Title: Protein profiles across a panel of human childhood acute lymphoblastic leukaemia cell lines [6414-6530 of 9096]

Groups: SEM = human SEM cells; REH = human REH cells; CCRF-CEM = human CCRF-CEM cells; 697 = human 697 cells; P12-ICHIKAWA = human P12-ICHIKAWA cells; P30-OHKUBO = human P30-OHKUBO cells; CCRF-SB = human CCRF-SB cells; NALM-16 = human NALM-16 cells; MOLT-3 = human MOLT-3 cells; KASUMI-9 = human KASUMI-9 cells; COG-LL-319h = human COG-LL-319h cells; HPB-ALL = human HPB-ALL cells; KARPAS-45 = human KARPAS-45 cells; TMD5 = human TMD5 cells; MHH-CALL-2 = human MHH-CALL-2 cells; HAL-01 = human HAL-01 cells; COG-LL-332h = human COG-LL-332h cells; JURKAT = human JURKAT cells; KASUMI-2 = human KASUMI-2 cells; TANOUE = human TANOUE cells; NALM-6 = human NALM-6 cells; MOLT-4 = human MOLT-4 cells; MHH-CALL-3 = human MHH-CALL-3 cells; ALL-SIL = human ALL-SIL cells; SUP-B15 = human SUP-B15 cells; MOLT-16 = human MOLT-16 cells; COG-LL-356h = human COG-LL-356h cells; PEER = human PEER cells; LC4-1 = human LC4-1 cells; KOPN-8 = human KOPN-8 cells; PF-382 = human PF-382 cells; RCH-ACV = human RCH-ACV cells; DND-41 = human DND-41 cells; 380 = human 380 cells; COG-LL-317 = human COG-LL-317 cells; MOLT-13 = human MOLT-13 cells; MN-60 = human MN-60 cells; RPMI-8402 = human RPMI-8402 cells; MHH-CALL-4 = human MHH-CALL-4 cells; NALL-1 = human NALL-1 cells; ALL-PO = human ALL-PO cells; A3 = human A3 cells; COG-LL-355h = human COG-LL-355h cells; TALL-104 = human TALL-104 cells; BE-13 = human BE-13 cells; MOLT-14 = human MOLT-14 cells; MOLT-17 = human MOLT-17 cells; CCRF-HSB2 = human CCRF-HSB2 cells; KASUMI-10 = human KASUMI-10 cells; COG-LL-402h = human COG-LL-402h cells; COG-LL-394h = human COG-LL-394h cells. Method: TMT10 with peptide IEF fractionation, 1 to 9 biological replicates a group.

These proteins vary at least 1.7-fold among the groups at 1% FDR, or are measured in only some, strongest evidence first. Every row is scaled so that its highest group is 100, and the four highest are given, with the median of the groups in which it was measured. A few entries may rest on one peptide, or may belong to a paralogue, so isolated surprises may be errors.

Mitogen-activated protein kinase 8 (MAPK8) [P45983]: ALL-SIL (100), DND-41 (90), COG-LL-332h (81), HPB-ALL (76), median of 51 (42); AN1-type zinc finger protein 2B (ZFAND2B) [Q8WV99]: JURKAT (100), COG-LL-394h (100), COG-LL-317 (94), A3 (89), median of 51 (68); Hydroxymethylglutaryl-CoA lyase, mitochondrial (HMGCL) [P35914]: KASUMI-10 (100), COG-LL-355h (81), TALL-104 (75), MHH-CALL-4 (73), median of 51 (43); Exosome complex component RRP41 (EXOSC4) [Q9NPD3]: KARPAS-45 (100), A3 (96), MOLT-3 (94), MOLT-14 (86), median of 51 (65); Zinc finger protein with KRAB and SCAN domains 4 (ZKSCAN4) [Q969J2]: P12-ICHIKAWA (100), ALL-SIL (96), COG-LL-394h (93), P30-OHKUBO (92), median of 51 (72); Ragulator complex protein LAMTOR3 (LAMTOR3) [Q9UHA4]: COG-LL-355h (100), TALL-104 (90), COG-LL-394h (89), KASUMI-10 (86), median of 51 (60); RING finger and SPRY domain-containing protein 1 (RSPRY1) [Q96DX4]: REH (100), COG-LL-355h (97), HPB-ALL (94), COG-LL-356h (92), median of 51 (74); Double-stranded RNA-specific adenosine deaminase (ADAR) [P55265]: COG-LL-356h (100), TANOUE (98), MN-60 (98), ALL-PO (96), median of 51 (76); cell division cycle 37 (CDC37) [ENSP00000465724.1]: PEER (100), BE-13 (93), CCRF-SB (63), CCRF-HSB2 (61), median of 50 (43); Rho guanine nucleotide exchange factor 17 (ARHGEF17) [Q96PE2]: SUP-B15 (100), ALL-PO (93), HAL-01 (92), CCRF-SB (91), median of 51 (40); MRG/MORF4L-binding protein (MRGBP) [Q9NV56]: RPMI-8402 (100), P12-ICHIKAWA (97), MOLT-3 (90), DND-41 (88), median of 51 (66); FIGNL1-interacting regulator of recombination and mitosis (FIRRM) [Q9NSG2]: P12-ICHIKAWA (100), PEER (99), A3 (97), RPMI-8402 (95), median of 51 (70); Plexin-A4 (PLXNA4) [Q9HCM2]: TALL-104 (100), P12-ICHIKAWA (52), COG-LL-332h (39), COG-LL-394h (36), median of 22 (12); Tetratricopeptide repeat protein 13 (TTC13) [Q8NBP0]: MHH-CALL-3 (100), KASUMI-2 (95), SUP-B15 (95), 697 (95), median of 51 (69); La-related protein 4B (LARP4B) [Q92615]: MN-60 (100), TANOUE (98), MOLT-17 (93), DND-41 (90), median of 51 (75); 3'(2'),5'-bisphosphate nucleotidase 1 (BPNT1) [O95861]: MN-60 (100), COG-LL-402h (78), SUP-B15 (77), KASUMI-2 (73), median of 51 (55).
Serine/threonine-protein phosphatase 2B catalytic subunit beta isoform (PPP3CB) [P16298]: COG-LL-356h (100), COG-LL-355h (91), CCRF-HSB2 (91), MOLT-16 (91), median of 51 (67); Sialic acid-binding Ig-like lectin 7 (SIGLEC7) [Q9Y286]: TALL-104 (100), A3 (11), COG-LL-355h (10), REH (9), median of 8 (9); zinc finger protein 177 (ZNF177) [ENSP00000415070.2]: COG-LL-355h (100), MOLT-14 (64), BE-13 (57), REH (52), median of 50 (37); Ornithine decarboxylase (ODC1) [P11926]: KASUMI-2 (100), COG-LL-332h (76), MHH-CALL-3 (73), MOLT-4 (59), median of 51 (34); Sigma intracellular receptor 2 (TMEM97) [Q5BJF2]: COG-LL-394h (100), 697 (94), KASUMI-10 (85), ALL-PO (84), median of 51 (61); Dihydrolipoyl dehydrogenase, mitochondrial (DLD) [P09622]: TANOUE (100), PEER (87), MN-60 (85), CCRF-SB (85), median of 51 (69); Ubiquinol-cytochrome c reductase complex assembly factor 4 (UQCC4) [Q4G0I0]: TANOUE (100), MN-60 (87), COG-LL-356h (82), KARPAS-45 (81), median of 51 (65); Bromodomain-containing protein 8 (BRD8) [Q9H0E9]: RPMI-8402 (100), COG-LL-402h (83), DND-41 (79), KASUMI-2 (78), median of 51 (67); Ribosome-releasing factor 2, mitochondrial (GFM2) [Q969S9]: MN-60 (100), MOLT-13 (77), HAL-01 (73), COG-LL-356h (72), median of 51 (59); T-complex protein 1 subunit zeta (CCT6A) [P40227]: TANOUE (100), JURKAT (96), MN-60 (93), A3 (91), median of 51 (78); WASH complex subunit 5 (WASHC5) [Q12768]: KASUMI-10 (100), MHH-CALL-4 (96), COG-LL-355h (96), TALL-104 (95), median of 51 (71); HAUS augmin-like complex subunit 2 (HAUS2) [Q9NVX0]: COG-LL-317 (100), MOLT-17 (99), MOLT-16 (96), HPB-ALL (94), median of 51 (80); Zinc finger and BTB domain-containing protein 43 (ZBTB43) [O43298]: TALL-104 (100), CCRF-HSB2 (81), HPB-ALL (80), MOLT-4 (78), median of 51 (63); Sentrin-specific protease 6 (SENP6) [Q9GZR1]: SEM (100), NALL-1 (93), HPB-ALL (92), RCH-ACV (88), median of 51 (76); TMEM189-UBE2V1 readthrough (TMEM189-UBE2V1) [ENSP00000344166.2]: TALL-104 (100), RPMI-8402 (93), MOLT-4 (87), NALL-1 (85), median of 51 (69); ESF1 homolog (ESF1) [Q9H501]: TANOUE (100), DND-41 (96), MOLT-4 (90), JURKAT (89), median of 51 (68).
H(+)/Cl(-) exchange transporter 6 (CLCN6) [P51797]: COG-LL-355h (100), NALM-16 (74), TMD5 (73), 697 (67), median of 51 (47); Creatine kinase U-type, mitochondrial (CKMT1A) [P12532]: A3 (100), P12-ICHIKAWA (54), RCH-ACV (25), NALM-16 (23), median of 32 (12); Sodium-coupled neutral amino acid transporter 7 (SLC38A7) [Q9NVC3]: NALM-16 (100), A3 (90), COG-LL-355h (88), TALL-104 (81), median of 51 (52); Myosin phosphatase Rho-interacting protein (MPRIP) [Q6WCQ1]: SUP-B15 (100), COG-LL-402h (91), KASUMI-2 (83), TALL-104 (78), median of 51 (45); Zinc transporter ZIP3 (SLC39A3) [Q9BRY0]: PEER (100), BE-13 (94), COG-LL-332h (61), CCRF-CEM (61), median of 51 (40); Lysophospholipase-like protein 1 (LYPLAL1) [Q5VWZ2]: MN-60 (100), COG-LL-355h (70), SUP-B15 (68), MHH-CALL-3 (64), median of 51 (48); Ribosome biogenesis protein SLX9 homolog (SLX9) [Q9NSI2]: NALM-6 (100), JURKAT (96), A3 (95), TANOUE (94), median of 51 (69); casein kinase 1 gamma 1 (CSNK1G1) [ENSP00000489116.1]: CCRF-HSB2 (100), TALL-104 (95), MN-60 (88), PEER (88), median of 51 (62); Target of rapamycin complex 2 subunit MAPKAP1 (MAPKAP1) [Q9BPZ7]: COG-LL-319h (100), TALL-104 (100), COG-LL-394h (93), KASUMI-10 (87), median of 51 (67); Zinc finger protein 805 (ZNF805) [Q5CZA5]: PF-382 (100), P12-ICHIKAWA (93), COG-LL-394h (84), COG-LL-355h (82), median of 47 (54); Tesmin (TESMIN) [Q9Y4I5]: LC4-1 (100), NALL-1 (92), COG-LL-402h (89), A3 (67), median of 39 (48); Pogo transposable element with KRAB domain (POGK) [Q9P215]: COG-LL-319h (100), COG-LL-402h (94), MHH-CALL-3 (90), 697 (89), median of 51 (66); vascular endothelial zinc finger 1 (VEZF1) [ENSP00000464687.1]: COG-LL-319h (100), COG-LL-402h (99), HPB-ALL (87), MHH-CALL-4 (87), median of 51 (68); TBC1 domain family member 15 (TBC1D15) [Q8TC07]: COG-LL-394h (100), NALL-1 (93), KASUMI-10 (81), JURKAT (79), median of 51 (67); Replication termination factor 2 (RTF2) [Q9BY42]: MOLT-4 (100), KARPAS-45 (98), DND-41 (96), CCRF-CEM (93), median of 51 (68); Serine/arginine-rich splicing factor 4 (SRSF4) [Q08170]: HPB-ALL (100), COG-LL-394h (97), ALL-PO (97), P12-ICHIKAWA (95), median of 51 (80).
glyoxylate reductase 1 homolog (GLYR1) [ENSP00000466570.1]: COG-LL-394h (100), COG-LL-402h (99), KASUMI-2 (90), KASUMI-9 (86), median of 29 (53); Required for excision 1-B domain-containing protein (REX1BD) [Q96EN9]: HPB-ALL (100), NALL-1 (62), ALL-PO (46), RPMI-8402 (44), median of 51 (27); Protein FAM83F (FAM83F) [Q8NEG4]: KARPAS-45 (100), A3 (31), TALL-104 (15), ALL-PO (12), median of 8 (11); serine/threonine kinase 19 (STK19) [ENSP00000446620.1]: ALL-PO (100), DND-41 (95), MOLT-3 (95), MOLT-16 (86), median of 51 (68); terminal nucleotidyltransferase 4B (TENT4B) [ENSP00000455837.2]: COG-LL-356h (100), TANOUE (98), JURKAT (95), A3 (94), median of 51 (78); Mitotic checkpoint serine/threonine-protein kinase BUB1 (BUB1) [O43683]: TANOUE (100), A3 (70), KARPAS-45 (65), JURKAT (63), median of 51 (49); Zinc finger protein 225 (ZNF225) [Q9UK10]: COG-LL-394h (100), NALM-6 (83), RPMI-8402 (76), COG-LL-332h (67), median of 51 (50); Selenoprotein S (SELENOS) [Q9BQE4]: TANOUE (100), TALL-104 (92), A3 (85), KASUMI-10 (75), median of 51 (42); Signal peptidase complex subunit 2 (SPCS2) [Q15005]: TALL-104 (100), KASUMI-10 (77), CCRF-SB (77), TANOUE (73), median of 51 (57); Lipoyl synthase, mitochondrial (LIAS) [O43766]: ALL-PO (100), MN-60 (100), CCRF-SB (98), COG-LL-356h (96), median of 51 (63); Kelch-like protein 25 (KLHL25) [Q9H0H3]: 697 (100), COG-LL-402h (88), RCH-ACV (86), COG-LL-319h (85), median of 51 (67); Exosome complex component RRP4 (EXOSC2) [Q13868]: MOLT-3 (100), 697 (95), KARPAS-45 (95), MOLT-4 (92), median of 51 (75); FERM domain-containing protein 6 (FRMD6) [Q96NE9]: MOLT-4 (100), MOLT-13 (82), RPMI-8402 (58), NALM-16 (57), median of 41 (20); Vacuolar protein sorting-associated protein 28 homolog (VPS28) [Q9UK41]: TALL-104 (100), KARPAS-45 (90), TMD5 (84), BE-13 (78), median of 51 (56); BTB/POZ domain-containing protein KCTD9 (KCTD9) [Q7L273]: KARPAS-45 (100), MOLT-3 (100), A3 (97), DND-41 (97), median of 51 (68); Protein FAM83D (FAM83D) [Q9H4H8]: CCRF-CEM (100), RPMI-8402 (97), DND-41 (92), TANOUE (86), median of 51 (66).
BPTF-associated chromatin complex component 1 (BACC1) [Q8IXM2]: COG-LL-394h (100), P12-ICHIKAWA (99), RPMI-8402 (95), COG-LL-332h (90), median of 51 (58); Kinetochore protein Nuf2 (NUF2) [Q9BZD4]: HPB-ALL (100), MOLT-17 (91), CCRF-CEM (89), KOPN-8 (86), median of 51 (67); Ras-specific guanine nucleotide-releasing factor RalGPS1 (RALGPS1) [Q5JS13]: JURKAT (100), COG-LL-317 (91), MHH-CALL-3 (63), A3 (62), median of 41 (33); Ubiquitin carboxyl-terminal hydrolase 22 (USP22) [Q9UPT9]: HPB-ALL (100), SEM (96), MOLT-13 (94), DND-41 (87), median of 51 (68); Chromodomain-helicase-DNA-binding protein 2 (CHD2) [O14647]: MHH-CALL-2 (100), KASUMI-9 (95), COG-LL-355h (90), LC4-1 (90), median of 51 (75); Transmembrane protein 94 (TMEM94) [Q12767]: ALL-SIL (100), COG-LL-355h (99), SUP-B15 (88), MOLT-14 (87), median of 51 (69); Rapamycin-insensitive companion of mTOR (RICTOR) [Q6R327]: TALL-104 (100), COG-LL-394h (91), COG-LL-355h (85), COG-LL-319h (81), median of 51 (63); Vacuolar protein sorting-associated protein 16 homolog (VPS16) [Q9H269]: TALL-104 (100), KASUMI-10 (76), PEER (74), COG-LL-394h (74), median of 51 (63); Cyclin-dependent kinase 4 (CDK4) [P11802]: MN-60 (100), SEM (91), TANOUE (86), 697 (82), median of 51 (53); Succinate dehydrogenase [ubiquinone] iron-sulfur subunit, mitochondrial (SDHB) [P21912]: RPMI-8402 (100), KARPAS-45 (97), COG-LL-394h (95), ALL-PO (87), median of 51 (67); selenoprotein N (SELENON) [ENSP00000346109.4]: COG-LL-394h (100), KASUMI-10 (96), NALM-16 (91), SUP-B15 (88), median of 50 (43); Adipose-secreted signaling protein (ADISSP) [Q9GZN8]: MHH-CALL-4 (100), KASUMI-2 (79), NALL-1 (76), 697 (75), median of 51 (62); Cytochrome c oxidase subunit 5B, mitochondrial (COX5B) [P10606]: COG-LL-402h (100), CCRF-HSB2 (94), MOLT-13 (91), KASUMI-10 (90), median of 51 (68); WD repeat and HMG-box DNA-binding protein 1 (WDHD1) [O75717]: NALM-16 (100), MOLT-13 (91), BE-13 (90), HPB-ALL (86), median of 51 (73); Trafficking protein particle complex subunit 6B (TRAPPC6B) [Q86SZ2]: TALL-104 (100), NALM-16 (63), COG-LL-355h (57), CCRF-HSB2 (53), median of 51 (43); cAMP-dependent protein kinase catalytic subunit gamma (PRKACG) [P22612]: COG-LL-355h (100), TALL-104 (86), COG-LL-394h (78), MOLT-13 (75), median of 51 (49).
Chromobox protein homolog 6 (CBX6) [O95503]: MHH-CALL-4 (100), TMD5 (90), COG-LL-394h (89), KASUMI-10 (73), median of 48 (41); Tumor necrosis factor ligand superfamily member 9 (TNFSF9) [P41273]: CCRF-SB (100), COG-LL-356h (78), MN-60 (49), LC4-1 (22), median of 26 (13); Thyroid transcription factor 1-associated protein 26 (CCDC59) [Q9P031]: NALL-1 (100), COG-LL-356h (85), TANOUE (84), A3 (82), median of 51 (63); Enoyl-[acyl-carrier-protein] reductase, mitochondrial (MECR) [Q9BV79]: ALL-PO (100), COG-LL-355h (81), MHH-CALL-4 (76), LC4-1 (74), median of 51 (60); cereblon (CRBN) [ENSP00000411047.1]: MOLT-14 (100), COG-LL-355h (100), RPMI-8402 (99), COG-LL-394h (95), median of 51 (74); AN1-type zinc finger protein 6 (ZFAND6) [Q6FIF0]: HPB-ALL (100), NALL-1 (74), MOLT-17 (72), MOLT-16 (70), median of 51 (52); phosphoinositide kinase, FYVE-type zinc finger containing (PIKFYVE) [ENSP00000405736.1]: TMD5 (100), COG-LL-355h (99), KASUMI-10 (98), KASUMI-9 (89), median of 51 (59); Zinc finger and BTB domain-containing protein 7A (ZBTB7A) [O95365]: MOLT-16 (100), P12-ICHIKAWA (97), NALL-1 (97), MOLT-17 (89), median of 51 (72); Adhesion G protein-coupled receptor L3 (ADGRL3) [Q9HAR2]: SEM (100), ALL-PO (45), MOLT-14 (45), MOLT-16 (37), median of 44 (17); 1,4-alpha-glucan-branching enzyme (GBE1) [Q04446]: NALM-6 (100), NALL-1 (96), KASUMI-9 (94), LC4-1 (93), median of 51 (55); Zinc finger protein 358 (ZNF358) [Q9NW07]: MHH-CALL-2 (100), LC4-1 (98), RCH-ACV (97), MOLT-14 (95), median of 43 (63); Zinc finger C3H1 domain-containing protein (ZFC3H1) [O60293]: TANOUE (100), REH (90), A3 (87), HPB-ALL (86), median of 51 (71); MAPK regulated corepressor interacting protein 1 (MCRIP1) [ENSP00000459769.1]: DND-41 (100), HPB-ALL (97), MOLT-3 (95), RPMI-8402 (95), median of 51 (66); Sulfotransferase 1A2 (SULT1A2) [P50226]: MOLT-13 (100), TMD5 (14), DND-41 (14), HAL-01 (13), median of 7 (13); Sodium/hydrogen exchanger 1 (SLC9A1) [P19634]: BE-13 (100), COG-LL-394h (97), CCRF-CEM (87), NALM-16 (86), median of 51 (69); Nuclear distribution protein nudE homolog 1 (NDE1) [Q9NXR1]: COG-LL-356h (100), CCRF-SB (93), COG-LL-355h (85), TALL-104 (72), median of 51 (61).
N-acetyltransferase ESCO2 (ESCO2) [Q56NI9]: MOLT-3 (100), COG-LL-319h (97), HAL-01 (95), 380 (92), median of 51 (62); BOS complex subunit NCLN (NCLN) [Q969V3]: ALL-PO (100), KASUMI-10 (79), 697 (72), TANOUE (71), median of 51 (59); Cytochrome c oxidase subunit 4 isoform 1, mitochondrial (COX4I1) [P13073]: KASUMI-10 (100), CCRF-HSB2 (93), MOLT-13 (88), COG-LL-402h (87), median of 51 (73); Pyruvate dehydrogenase E1 component subunit beta, mitochondrial (PDHB) [P11177]: COG-LL-355h (100), TMD5 (98), MHH-CALL-4 (95), MN-60 (95), median of 51 (72); Nebulette (NEBL) [O76041]: KARPAS-45 (100), MHH-CALL-2 (22), A3 (21), TALL-104 (19), median of 14 (16); zinc finger protein 428 (ZNF428) [ENSP00000469484.1]: MOLT-3 (100), MOLT-4 (92), 380 (87), PF-382 (86), median of 51 (70); Methionine synthase (MTR) [Q99707]: 697 (100), COG-LL-356h (84), TALL-104 (81), MN-60 (79), median of 51 (62); NADH dehydrogenase [ubiquinone] 1 beta subcomplex subunit 6 (NDUFB6) [O95139]: MOLT-13 (100), COG-LL-317 (90), MHH-CALL-4 (84), P12-ICHIKAWA (84), median of 51 (77); Centrosomal protein of 192 kDa (CEP192) [Q8TEP8]: MHH-CALL-2 (100), COG-LL-402h (92), 380 (90), HPB-ALL (87), median of 51 (73); Centrosomal protein of 76 kDa (CEP76) [Q8TAP6]: HPB-ALL (100), COG-LL-402h (95), MHH-CALL-2 (93), KARPAS-45 (87), median of 51 (71); myocardin related transcription factor A (MRTFA) [ENSP00000498671.1]: KASUMI-9 (100), P30-OHKUBO (97), SUP-B15 (96), HAL-01 (92), median of 51 (68); tRNA (cytosine(34)-C(5))-methyltransferase, mitochondrial (NSUN3) [Q9H649]: NALM-6 (100), MN-60 (94), SEM (92), P30-OHKUBO (91), median of 51 (71); Methionine-R-sulfoxide reductase B3 (MSRB3) [Q8IXL7]: HAL-01 (100), KARPAS-45 (91), NALM-16 (74), RPMI-8402 (70), median of 37 (25); Ubiquitin carboxyl-terminal hydrolase 38 (USP38) [Q8NB14]: TANOUE (100), COG-LL-332h (97), MOLT-13 (90), P30-OHKUBO (89), median of 51 (75); Protein MCM10 homolog (MCM10) [Q7L590]: HPB-ALL (100), REH (90), TANOUE (83), RCH-ACV (82), median of 51 (62); NEDD8-activating enzyme E1 catalytic subunit (UBA3) [Q8TBC4]: KASUMI-2 (100), TALL-104 (100), RPMI-8402 (99), MN-60 (99), median of 51 (82).
Cell migration-inducing and hyaluronan-binding protein (CEMIP) [Q8WUJ3]: COG-LL-402h (100), ALL-SIL (14), NALL-1 (9), MN-60 (9), median of 9 (9); Large ribosomal subunit protein mL44 (MRPL44) [Q9H9J2]: MN-60 (100), KASUMI-10 (78), COG-LL-356h (78), CCRF-SB (76), median of 51 (61); Centrosomal protein of 78 kDa (CEP78) [Q5JTW2]: MHH-CALL-3 (100), COG-LL-332h (94), MOLT-17 (93), CCRF-CEM (93), median of 51 (71); Securin (PTTG1) [O95997]: KOPN-8 (100), NALL-1 (99), 380 (96), SEM (88), median of 51 (61); Dual specificity tyrosine-phosphorylation-regulated kinase 3 (DYRK3) [O43781]: COG-LL-402h (100), 697 (100), REH (94), KASUMI-9 (90), median of 42 (41).